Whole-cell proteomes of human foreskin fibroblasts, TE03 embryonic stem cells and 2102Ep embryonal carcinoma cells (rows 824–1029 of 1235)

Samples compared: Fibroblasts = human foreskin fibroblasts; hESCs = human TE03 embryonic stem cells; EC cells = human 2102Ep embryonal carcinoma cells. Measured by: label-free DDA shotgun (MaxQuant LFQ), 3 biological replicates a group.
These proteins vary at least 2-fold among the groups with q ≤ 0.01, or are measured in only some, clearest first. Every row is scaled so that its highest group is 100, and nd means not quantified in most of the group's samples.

- CKMT1A, Creatine kinase U-type, mitochondrial	Fibroblasts = nd, hESCs = 100, EC cells = 38
- IQGAP1, Ras GTPase-activating-like protein IQGAP1	Fibroblasts = 100, hESCs = 58, EC cells = 49
- SLC25A11, Mitochondrial 2-oxoglutarate/malate carrier protein	Fibroblasts = 72, hESCs = 34, EC cells = 100
- RDX, Radixin	Fibroblasts = 100, hESCs = 38, EC cells = 36
- H1-2, Histone H1.2	Fibroblasts = 45, hESCs = 100, EC cells = 49
- DNAJC8, DnaJ homolog subfamily C member 8	Fibroblasts = 41, hESCs = 88, EC cells = 100
- DDX5, Probable ATP-dependent RNA helicase DDX5	Fibroblasts = 46, hESCs = 99, EC cells = 100
- SRRT, Serrate RNA effector molecule homolog	Fibroblasts = 40, hESCs = 100, EC cells = 67
- USP5, Ubiquitin carboxyl-terminal hydrolase 5	Fibroblasts = 52, hESCs = 45, EC cells = 100
- MAPRE1, Microtubule-associated protein RP/EB family member 1	Fibroblasts = 36, hESCs = 96, EC cells = 100
- RSU1, Ras suppressor protein 1	Fibroblasts = 100, hESCs = 45, EC cells = 39
- CYCS, Cytochrome c	Fibroblasts = 45, hESCs = 96, EC cells = 100
- RAD21, Double-strand-break repair protein rad21 homolog	Fibroblasts = 35, hESCs = 100, EC cells = 58
- MATR3, Matrin-3	Fibroblasts = 46, hESCs = 100, EC cells = 68
- SRSF7, Serine/arginine-rich splicing factor 7	Fibroblasts = 46, hESCs = 100, EC cells = 79
- RBM12, RNA-binding protein 12	Fibroblasts = 41, hESCs = 97, EC cells = 100
- BLVRB, Flavin reductase (NADPH)	Fibroblasts = 100, hESCs = 55, EC cells = 42
- VPS28, Vacuolar protein sorting-associated protein 28 homolog	Fibroblasts = 100, hESCs = 41, EC cells = 65
- NDUFAB1, Acyl carrier protein, mitochondrial	Fibroblasts = 41, hESCs = 67, EC cells = 100
- TXN, Thioredoxin	Fibroblasts = 100, hESCs = 43, EC cells = 43
- ENO1, Alpha-enolase	Fibroblasts = 45, hESCs = 46, EC cells = 100
- TSG101, Tumor susceptibility gene 101 protein	Fibroblasts = 100, hESCs = 41, EC cells = 45
- PPP1R7, Protein phosphatase 1 regulatory subunit 7	Fibroblasts = 100, hESCs = 47, EC cells = 38
- PBDC1, Protein PBDC1	Fibroblasts = 42, hESCs = 100, EC cells = 91
- RSL1D1, Ribosomal L1 domain-containing protein 1	Fibroblasts = 45, hESCs = 68, EC cells = 100
- HMOX1, Heme oxygenase 1	Fibroblasts = 100, hESCs = 36, EC cells = nd
- CYB5R2, NADH-cytochrome b5 reductase 2	Fibroblasts = 100, hESCs = 84, EC cells = 39
- SLC25A12, Electrogenic aspartate/glutamate antiporter SLC25A12, mitochondrial	Fibroblasts = 100, hESCs = 35, EC cells = nd
- DDX42, ATP-dependent RNA helicase DDX42	Fibroblasts = 40, hESCs = 87, EC cells = 100
- NDUFA4, Cytochrome c oxidase subunit NDUFA4	Fibroblasts = 100, hESCs = 36, EC cells = 45
- CLU, Clusterin	Fibroblasts = 77, hESCs = 100, EC cells = 33
- UBA2, SUMO-activating enzyme subunit 2	Fibroblasts = 42, hESCs = 100, EC cells = 83
- LYPLA2, Acyl-protein thioesterase 2	Fibroblasts = 42, hESCs = 84, EC cells = 100
- MAGED2, Melanoma-associated antigen D2	Fibroblasts = 38, hESCs = 92, EC cells = 100
- PON2, Serum paraoxonase/arylesterase 2	Fibroblasts = 100, hESCs = 37, EC cells = 40
- AGO2, Protein argonaute-2	Fibroblasts = 35, hESCs = 100, EC cells = 47
- BTF3L4, Transcription factor BTF3 homolog 4	Fibroblasts = 41, hESCs = 76, EC cells = 100
- SARNP, SAP domain-containing ribonucleoprotein	Fibroblasts = 36, hESCs = 100, EC cells = 65
- NSFL1C, NSFL1 cofactor p47	Fibroblasts = 36, hESCs = 57, EC cells = 100
- DIAPH1, Protein diaphanous homolog 1	Fibroblasts = 39, hESCs = 47, EC cells = 100
- LAMTOR1, Ragulator complex protein LAMTOR1	Fibroblasts = 100, hESCs = 37, EC cells = 56
- CUL4A, Cullin-4A	Fibroblasts = 100, hESCs = 65, EC cells = 39
- PHB2, Prohibitin-2	Fibroblasts = 47, hESCs = 50, EC cells = 100
- TRA2B, Transformer-2 protein homolog beta	Fibroblasts = 47, hESCs = 100, EC cells = 100
- NUDT2, Bis(5'-nucleosyl)-tetraphosphatase [asymmetrical]	Fibroblasts = 100, hESCs = 35, EC cells = 73
- XPO7, Exportin-7	Fibroblasts = 39, hESCs = 100, EC cells = 45
- ALDH1B1, Aldehyde dehydrogenase X, mitochondrial	Fibroblasts = 79, hESCs = 100, EC cells = 35
- ATIC, Bifunctional purine biosynthesis protein ATIC	Fibroblasts = 47, hESCs = 92, EC cells = 100
- TEX10, Testis-expressed protein 10	Fibroblasts = 39, hESCs = 54, EC cells = 100
- DNAJC10, DnaJ homolog subfamily C member 10	Fibroblasts = 100, hESCs = 49, EC cells = 37
- STAT1, Signal transducer and activator of transcription 1-alpha/beta	Fibroblasts = 100, hESCs = 41, EC cells = 47
- GAR1, H/ACA ribonucleoprotein complex subunit 1	Fibroblasts = 40, hESCs = 84, EC cells = 100
- LMAN2, Vesicular integral-membrane protein VIP36	Fibroblasts = 100, hESCs = 46, EC cells = 52
- SF3B6, Splicing factor 3B subunit 6	Fibroblasts = 36, hESCs = 100, EC cells = 87
- RPP40, Ribonuclease P protein subunit p40	Fibroblasts = 35, hESCs = 80, EC cells = 100
- NDUFA12, NADH dehydrogenase [ubiquinone] 1 alpha subcomplex subunit 12	Fibroblasts = 100, hESCs = 44, EC cells = 36
- NUDC, Nuclear migration protein nudC	Fibroblasts = 43, hESCs = 67, EC cells = 100
- IDH2, Isocitrate dehydrogenase [NADP], mitochondrial	Fibroblasts = 100, hESCs = 56, EC cells = 38
- IST1, IST1 homolog	Fibroblasts = 34, hESCs = 100, EC cells = 94
- AASDHPPT, L-aminoadipate-semialdehyde dehydrogenase-phosphopantetheinyl transferase	Fibroblasts = 59, hESCs = 100, EC cells = 43
- HNRNPA2B1, Heterogeneous nuclear ribonucleoproteins A2/B1	Fibroblasts = 48, hESCs = 100, EC cells = 82
- TOR1AIP1, Torsin-1A-interacting protein 1	Fibroblasts = 100, hESCs = 40, EC cells = 46
- BYSL, Bystin	Fibroblasts = 35, hESCs = 76, EC cells = 100
- WASHC4, WASH complex subunit 4	Fibroblasts = 100, hESCs = 38, EC cells = 54
- GNAS, Guanine nucleotide-binding protein G(s) subunit alpha isoforms short	Fibroblasts = 100, hESCs = 44, EC cells = 38
- CSTF1, Cleavage stimulation factor subunit 1	Fibroblasts = 40, hESCs = 85, EC cells = 100
- MIF, Macrophage migration inhibitory factor	Fibroblasts = 49, hESCs = 100, EC cells = 66
- MYCBP, c-Myc-binding protein	Fibroblasts = nd, hESCs = 35, EC cells = 100
- RANBP1, Ran-specific GTPase-activating protein	Fibroblasts = 43, hESCs = 100, EC cells = 80
- SBDS, Ribosome maturation protein SBDS	Fibroblasts = 100, hESCs = 40, EC cells = 68
- LARS1, Leucine--tRNA ligase, cytoplasmic	Fibroblasts = 50, hESCs = 100, EC cells = 82
- NUDT21, Cleavage and polyadenylation specificity factor subunit 5	Fibroblasts = 47, hESCs = 100, EC cells = 87
- HSPA9, Stress-70 protein, mitochondrial	Fibroblasts = 47, hESCs = 56, EC cells = 100
- YWHAQ, 14-3-3 protein theta	Fibroblasts = 100, hESCs = 43, EC cells = 73
- QKI, KH domain-containing RNA-binding protein QKI	Fibroblasts = 37, hESCs = 100, EC cells = 47
- LRRC59, Leucine-rich repeat-containing protein 59	Fibroblasts = 100, hESCs = 48, EC cells = 78
- PPA2, Inorganic pyrophosphatase 2, mitochondrial	Fibroblasts = 100, hESCs = 38, EC cells = 42
- RMDN1, Regulator of microtubule dynamics protein 1	Fibroblasts = 100, hESCs = 36, EC cells = 37
- HNRNPK, Heterogeneous nuclear ribonucleoprotein K	Fibroblasts = 48, hESCs = 100, EC cells = 67
- ILF2, Interleukin enhancer-binding factor 2	Fibroblasts = 49, hESCs = 100, EC cells = 91
- YWHAH, 14-3-3 protein eta	Fibroblasts = 71, hESCs = 100, EC cells = 43
- HEXB, Beta-hexosaminidase subunit beta	Fibroblasts = 100, hESCs = 37, EC cells = 60
- PFN1, Profilin-1	Fibroblasts = 100, hESCs = 48, EC cells = 85
- OSTF1, Osteoclast-stimulating factor 1	Fibroblasts = 100, hESCs = 48, EC cells = 44
- MICAL1, [F-actin]-monooxygenase MICAL1	Fibroblasts = 100, hESCs = 33, EC cells = nd
- CRMP1, Dihydropyrimidinase-related protein 1	Fibroblasts = nd, hESCs = 100, EC cells = 43
- G3BP2, Ras GTPase-activating protein-binding protein 2	Fibroblasts = 39, hESCs = 100, EC cells = 63
- NAP1L1, Nucleosome assembly protein 1-like 1	Fibroblasts = 49, hESCs = 86, EC cells = 100
- PPIC, Peptidyl-prolyl cis-trans isomerase C	Fibroblasts = 100, hESCs = 37, EC cells = 69
- DDX19A/DDX19B, ATP-dependent RNA helicase DDX19A	Fibroblasts = 36, hESCs = 100, EC cells = 85
- COX6C, Cytochrome c oxidase subunit 6C	Fibroblasts = 100, hESCs = 41, EC cells = 37
- PRPF6, Pre-mRNA-processing factor 6	Fibroblasts = 38, hESCs = 100, EC cells = 100
- ADH5, Alcohol dehydrogenase class-3	Fibroblasts = 100, hESCs = 65, EC cells = 45
- DDX3X, ATP-dependent RNA helicase DDX3X	Fibroblasts = 49, hESCs = 59, EC cells = 100
- PDXK, Pyridoxal kinase	Fibroblasts = 100, hESCs = 38, EC cells = 55
- ANXA3, Annexin A3	Fibroblasts = nd, hESCs = 100, EC cells = 36
- CHAMP1, Chromosome alignment-maintaining phosphoprotein 1	Fibroblasts = 55, hESCs = 100, EC cells = 43
- PABPC4, Polyadenylate-binding protein 4	Fibroblasts = 68, hESCs = 44, EC cells = 100
- SF3A3, Splicing factor 3A subunit 3	Fibroblasts = 48, hESCs = 94, EC cells = 100
- SUCLG1, Succinate--CoA ligase [ADP/GDP-forming] subunit alpha, mitochondrial	Fibroblasts = 100, hESCs = 51, EC cells = 44
- NDUFA10, NADH dehydrogenase [ubiquinone] 1 alpha subcomplex subunit 10, mitochondrial	Fibroblasts = 100, hESCs = 41, EC cells = 47
- EPCAM, Epithelial cell adhesion molecule	Fibroblasts = nd, hESCs = 42, EC cells = 100
- ILVBL, 2-hydroxyacyl-CoA lyase 2	Fibroblasts = 100, hESCs = 69, EC cells = 40
- DBNL, Drebrin-like protein	Fibroblasts = 100, hESCs = 46, EC cells = 38
- DEK, Protein DEK	Fibroblasts = 48, hESCs = 100, EC cells = 55
- SF3B2, Splicing factor 3B subunit 2	Fibroblasts = 49, hESCs = 100, EC cells = 93
- UBE2K, Ubiquitin-conjugating enzyme E2 K	Fibroblasts = 42, hESCs = 100, EC cells = 66
- MAN2B1, Lysosomal alpha-mannosidase	Fibroblasts = 81, hESCs = 38, EC cells = 100
- RNF213, E3 ubiquitin-protein ligase RNF213	Fibroblasts = 100, hESCs = 92, EC cells = 41
- KHDRBS1, KH domain-containing, RNA-binding, signal transduction-associated protein 1	Fibroblasts = 50, hESCs = 100, EC cells = 74
- RTN3, Reticulon-3	Fibroblasts = 97, hESCs = 100, EC cells = 46
- HLA-B, HLA class I histocompatibility antigen, B alpha chain	Fibroblasts = 100, hESCs = nd, EC cells = 23
- NUP210, Nuclear pore membrane glycoprotein 210	Fibroblasts = nd, hESCs = 100, EC cells = 44
- RETSAT, All-trans-retinol 13,14-reductase	Fibroblasts = 100, hESCs = nd, EC cells = 40
- FAM98B, Protein FAM98B	Fibroblasts = 47, hESCs = 100, EC cells = 86
- CTBP2, C-terminal-binding protein 2	Fibroblasts = nd, hESCs = 100, EC cells = 49
- FKBP8, Peptidyl-prolyl cis-trans isomerase FKBP8	Fibroblasts = 54, hESCs = 100, EC cells = 41
- FASN, Fatty acid synthase	Fibroblasts = 100, hESCs = 50, EC cells = 45
- RAB18, Ras-related protein Rab-18	Fibroblasts = 100, hESCs = 91, EC cells = 46
- EXOSC6, Exosome complex component MTR3	Fibroblasts = nd, hESCs = 100, EC cells = 41
- STAU1, Double-stranded RNA-binding protein Staufen homolog 1	Fibroblasts = 44, hESCs = 61, EC cells = 100
- CORO1B, Coronin-1B	Fibroblasts = 100, hESCs = 46, EC cells = 52
- HMGA1, High mobility group protein HMG-I/HMG-Y	Fibroblasts = 41, hESCs = 64, EC cells = 100
- IPO9, Importin-9	Fibroblasts = 50, hESCs = 100, EC cells = 40
- PDXDC1, Pyridoxal-dependent decarboxylase domain-containing protein 1	Fibroblasts = 39, hESCs = 100, EC cells = 94
- RAB1B, Ras-related protein Rab-1B	Fibroblasts = 100, hESCs = 57, EC cells = 43
- TMED9, Transmembrane emp24 domain-containing protein 9	Fibroblasts = 100, hESCs = 48, EC cells = 65
- PRCP, Lysosomal Pro-X carboxypeptidase	Fibroblasts = 100, hESCs = 42, EC cells = 69
- HMGB1/HMGB1P1, High mobility group protein B1	Fibroblasts = 49, hESCs = 100, EC cells = 81
- DKC1, H/ACA ribonucleoprotein complex subunit DKC1	Fibroblasts = 46, hESCs = 91, EC cells = 100
- LIG3, DNA ligase 3	Fibroblasts = nd, hESCs = 100, EC cells = 40
- GNB1, Guanine nucleotide-binding protein G(I)/G(S)/G(T) subunit beta-1	Fibroblasts = 100, hESCs = 50, EC cells = 46
- SRSF5, Serine/arginine-rich splicing factor 5	Fibroblasts = 41, hESCs = 100, EC cells = 77
- TRIM24, Transcription intermediary factor 1-alpha	Fibroblasts = nd, hESCs = 100, EC cells = 34
- HSPA14, Heat shock 70 kDa protein 14	Fibroblasts = 40, hESCs = 89, EC cells = 100
- CDH1, Cadherin-1	Fibroblasts = nd, hESCs = 100, EC cells = 41
- SSR4, Translocon-associated protein subunit delta	Fibroblasts = 100, hESCs = 46, EC cells = 62
- HPRT1, Hypoxanthine-guanine phosphoribosyltransferase	Fibroblasts = 49, hESCs = 46, EC cells = 100
- HNRNPH3, Heterogeneous nuclear ribonucleoprotein H3	Fibroblasts = 42, hESCs = 100, EC cells = 72
- REEP6, Receptor expression-enhancing protein 6	Fibroblasts = nd, hESCs = 40, EC cells = 100
- HSD17B12, Very-long-chain 3-oxoacyl-CoA reductase	Fibroblasts = 100, hESCs = 55, EC cells = 44
- NDUFB9, NADH dehydrogenase [ubiquinone] 1 beta subcomplex subunit 9	Fibroblasts = 100, hESCs = 45, EC cells = 55
- NDUFA9, NADH dehydrogenase [ubiquinone] 1 alpha subcomplex subunit 9, mitochondrial	Fibroblasts = 100, hESCs = 43, EC cells = 62
- PPIH, Peptidyl-prolyl cis-trans isomerase H	Fibroblasts = 46, hESCs = 100, EC cells = 97
- LSM2, U6 snRNA-associated Sm-like protein LSm2	Fibroblasts = 41, hESCs = 100, EC cells = 84
- SPIN1, Spindlin-1	Fibroblasts = nd, hESCs = 100, EC cells = 42
- TBL1XR1/TBL1Y/TBL1X, F-box-like/WD repeat-containing protein TBL1XR1	Fibroblasts = 42, hESCs = 100, EC cells = 58
- APEH, Acylamino-acid-releasing enzyme	Fibroblasts = 48, hESCs = 100, EC cells = 84
- ABRACL, Costars family protein ABRACL	Fibroblasts = 46, hESCs = 94, EC cells = 100
- TBCA, Tubulin-specific chaperone A	Fibroblasts = 46, hESCs = 100, EC cells = 81
- NUMA1, Nuclear mitotic apparatus protein 1	Fibroblasts = 86, hESCs = 100, EC cells = 47
- ANKFY1, Rabankyrin-5	Fibroblasts = 100, hESCs = nd, EC cells = 44
- RBM39, RNA-binding protein 39	Fibroblasts = 48, hESCs = 92, EC cells = 100
- API5, Apoptosis inhibitor 5	Fibroblasts = 46, hESCs = 89, EC cells = 100
- COX6B1, Cytochrome c oxidase subunit 6B1	Fibroblasts = 100, hESCs = 41, EC cells = 55
- TBCD, Tubulin-specific chaperone D	Fibroblasts = 51, hESCs = 100, EC cells = 46
- UFL1, E3 UFM1-protein ligase 1	Fibroblasts = 100, hESCs = 43, EC cells = 51
- LMF2, Lipase maturation factor 2	Fibroblasts = 100, hESCs = nd, EC cells = 30
- MACROD1, ADP-ribose glycohydrolase MACROD1	Fibroblasts = 100, hESCs = 81, EC cells = 41
- UMPS, Uridine 5'-monophosphate synthase	Fibroblasts = 42, hESCs = 89, EC cells = 100
- CRKL, Crk-like protein	Fibroblasts = 43, hESCs = 100, EC cells = 92
- SWAP70, Switch-associated protein 70	Fibroblasts = 100, hESCs = 78, EC cells = 45
- SARS1, Serine--tRNA ligase, cytoplasmic	Fibroblasts = 50, hESCs = 69, EC cells = 100
- DBT, Lipoamide acyltransferase component of branched-chain alpha-keto acid dehydrogenase complex, mitochondrial	Fibroblasts = 90, hESCs = 44, EC cells = 100
- RBMS1, RNA-binding motif, single-stranded-interacting protein 1	Fibroblasts = 100, hESCs = 47, EC cells = 43
- ECI1, Enoyl-CoA delta isomerase 1, mitochondrial	Fibroblasts = 42, hESCs = 97, EC cells = 100
- SAR1A, Small COPII coat GTPase SAR1A	Fibroblasts = 100, hESCs = 57, EC cells = 45
- PWP2, Periodic tryptophan protein 2 homolog	Fibroblasts = 43, hESCs = 100, EC cells = 88
- ASS1, Argininosuccinate synthase	Fibroblasts = 100, hESCs = 43, EC cells = 56
- PTP4A2/PTP4A1, Protein tyrosine phosphatase type IVA 2	Fibroblasts = 100, hESCs = 43, EC cells = nd
- DPPA4, Developmental pluripotency-associated protein 4	Fibroblasts = nd, hESCs = 100, EC cells = 39
- TFCP2, Alpha-globin transcription factor CP2	Fibroblasts = 44, hESCs = 43, EC cells = 100
- PFKM, ATP-dependent 6-phosphofructokinase, muscle type	Fibroblasts = 49, hESCs = 100, EC cells = 43
- TMT1A, Thiol S-methyltransferase TMT1A	Fibroblasts = 100, hESCs = 44, EC cells = 94
- RP2, Protein XRP2	Fibroblasts = 100, hESCs = 44, EC cells = 68
- LIN28B, Protein lin-28 homolog B	Fibroblasts = nd, hESCs = 48, EC cells = 100
- NHP2, H/ACA ribonucleoprotein complex subunit 2	Fibroblasts = 43, hESCs = 66, EC cells = 100
- HNRNPD, Heterogeneous nuclear ribonucleoprotein D0	Fibroblasts = 48, hESCs = 100, EC cells = 80
- RRS1, Ribosome biogenesis regulatory protein homolog	Fibroblasts = 48, hESCs = 90, EC cells = 100
- CLIC1, Chloride intracellular channel protein 1	Fibroblasts = 100, hESCs = 49, EC cells = 48
- LUC7L2, Putative RNA-binding protein Luc7-like 2	Fibroblasts = 47, hESCs = 65, EC cells = 100
- OGA, Protein O-GlcNAcase	Fibroblasts = 44, hESCs = 100, EC cells = 88
- FTSJ3, pre-rRNA 2'-O-ribose RNA methyltransferase FTSJ3	Fibroblasts = 47, hESCs = 56, EC cells = 100
- CNN2, Calponin-2	Fibroblasts = 100, hESCs = 58, EC cells = 49
- CSRP2, Cysteine and glycine-rich protein 2	Fibroblasts = nd, hESCs = 100, EC cells = 40
- MOV10, Helicase MOV-10	Fibroblasts = 32, hESCs = nd, EC cells = 100
- ALDH7A1, Alpha-aminoadipic semialdehyde dehydrogenase	Fibroblasts = 46, hESCs = 100, EC cells = 56
- SDHA, Succinate dehydrogenase [ubiquinone] flavoprotein subunit, mitochondrial	Fibroblasts = 100, hESCs = 49, EC cells = 45
- MEMO1, Protein MEMO1	Fibroblasts = 100, hESCs = nd, EC cells = 45
- ZNF462, Zinc finger protein 462	Fibroblasts = nd, hESCs = 45, EC cells = 100
- PRMT5, Protein arginine N-methyltransferase 5	Fibroblasts = 49, hESCs = 79, EC cells = 100
- TPRKB, EKC/KEOPS complex subunit TPRKB	Fibroblasts = 46, hESCs = 65, EC cells = 100
- MTCH2, Mitochondrial carrier homolog 2	Fibroblasts = 100, hESCs = 47, EC cells = 45
- CNBP, CCHC-type zinc finger nucleic acid binding protein	Fibroblasts = 47, hESCs = 100, EC cells = 89
- DAD1, Dolichyl-diphosphooligosaccharide--protein glycosyltransferase subunit DAD1	Fibroblasts = 100, hESCs = 55, EC cells = 46
- SRPRB, Signal recognition particle receptor subunit beta	Fibroblasts = 100, hESCs = 46, EC cells = 67
- EMD, Emerin	Fibroblasts = 100, hESCs = 100, EC cells = 47
- PLEKHA5, Pleckstrin homology domain-containing family A member 5	Fibroblasts = nd, hESCs = 41, EC cells = 100
- SEC13, Protein SEC13 homolog	Fibroblasts = 100, hESCs = 49, EC cells = 67
- TMSB10, Thymosin beta-10	Fibroblasts = 100, hESCs = 46, EC cells = 66
- LETM1, Mitochondrial proton/calcium exchanger protein	Fibroblasts = 100, hESCs = 46, EC cells = 74
- NXN, Nucleoredoxin	Fibroblasts = 100, hESCs = 45, EC cells = 56
- NRBP1, Nuclear receptor-binding protein	Fibroblasts = 100, hESCs = 49, EC cells = 47
- ARRB1, Beta-arrestin-1	Fibroblasts = nd, hESCs = 48, EC cells = 100
- SDF4, 45 kDa calcium-binding protein	Fibroblasts = 100, hESCs = 46, EC cells = nd
- GLS, Glutaminase kidney isoform, mitochondrial	Fibroblasts = 64, hESCs = 47, EC cells = 100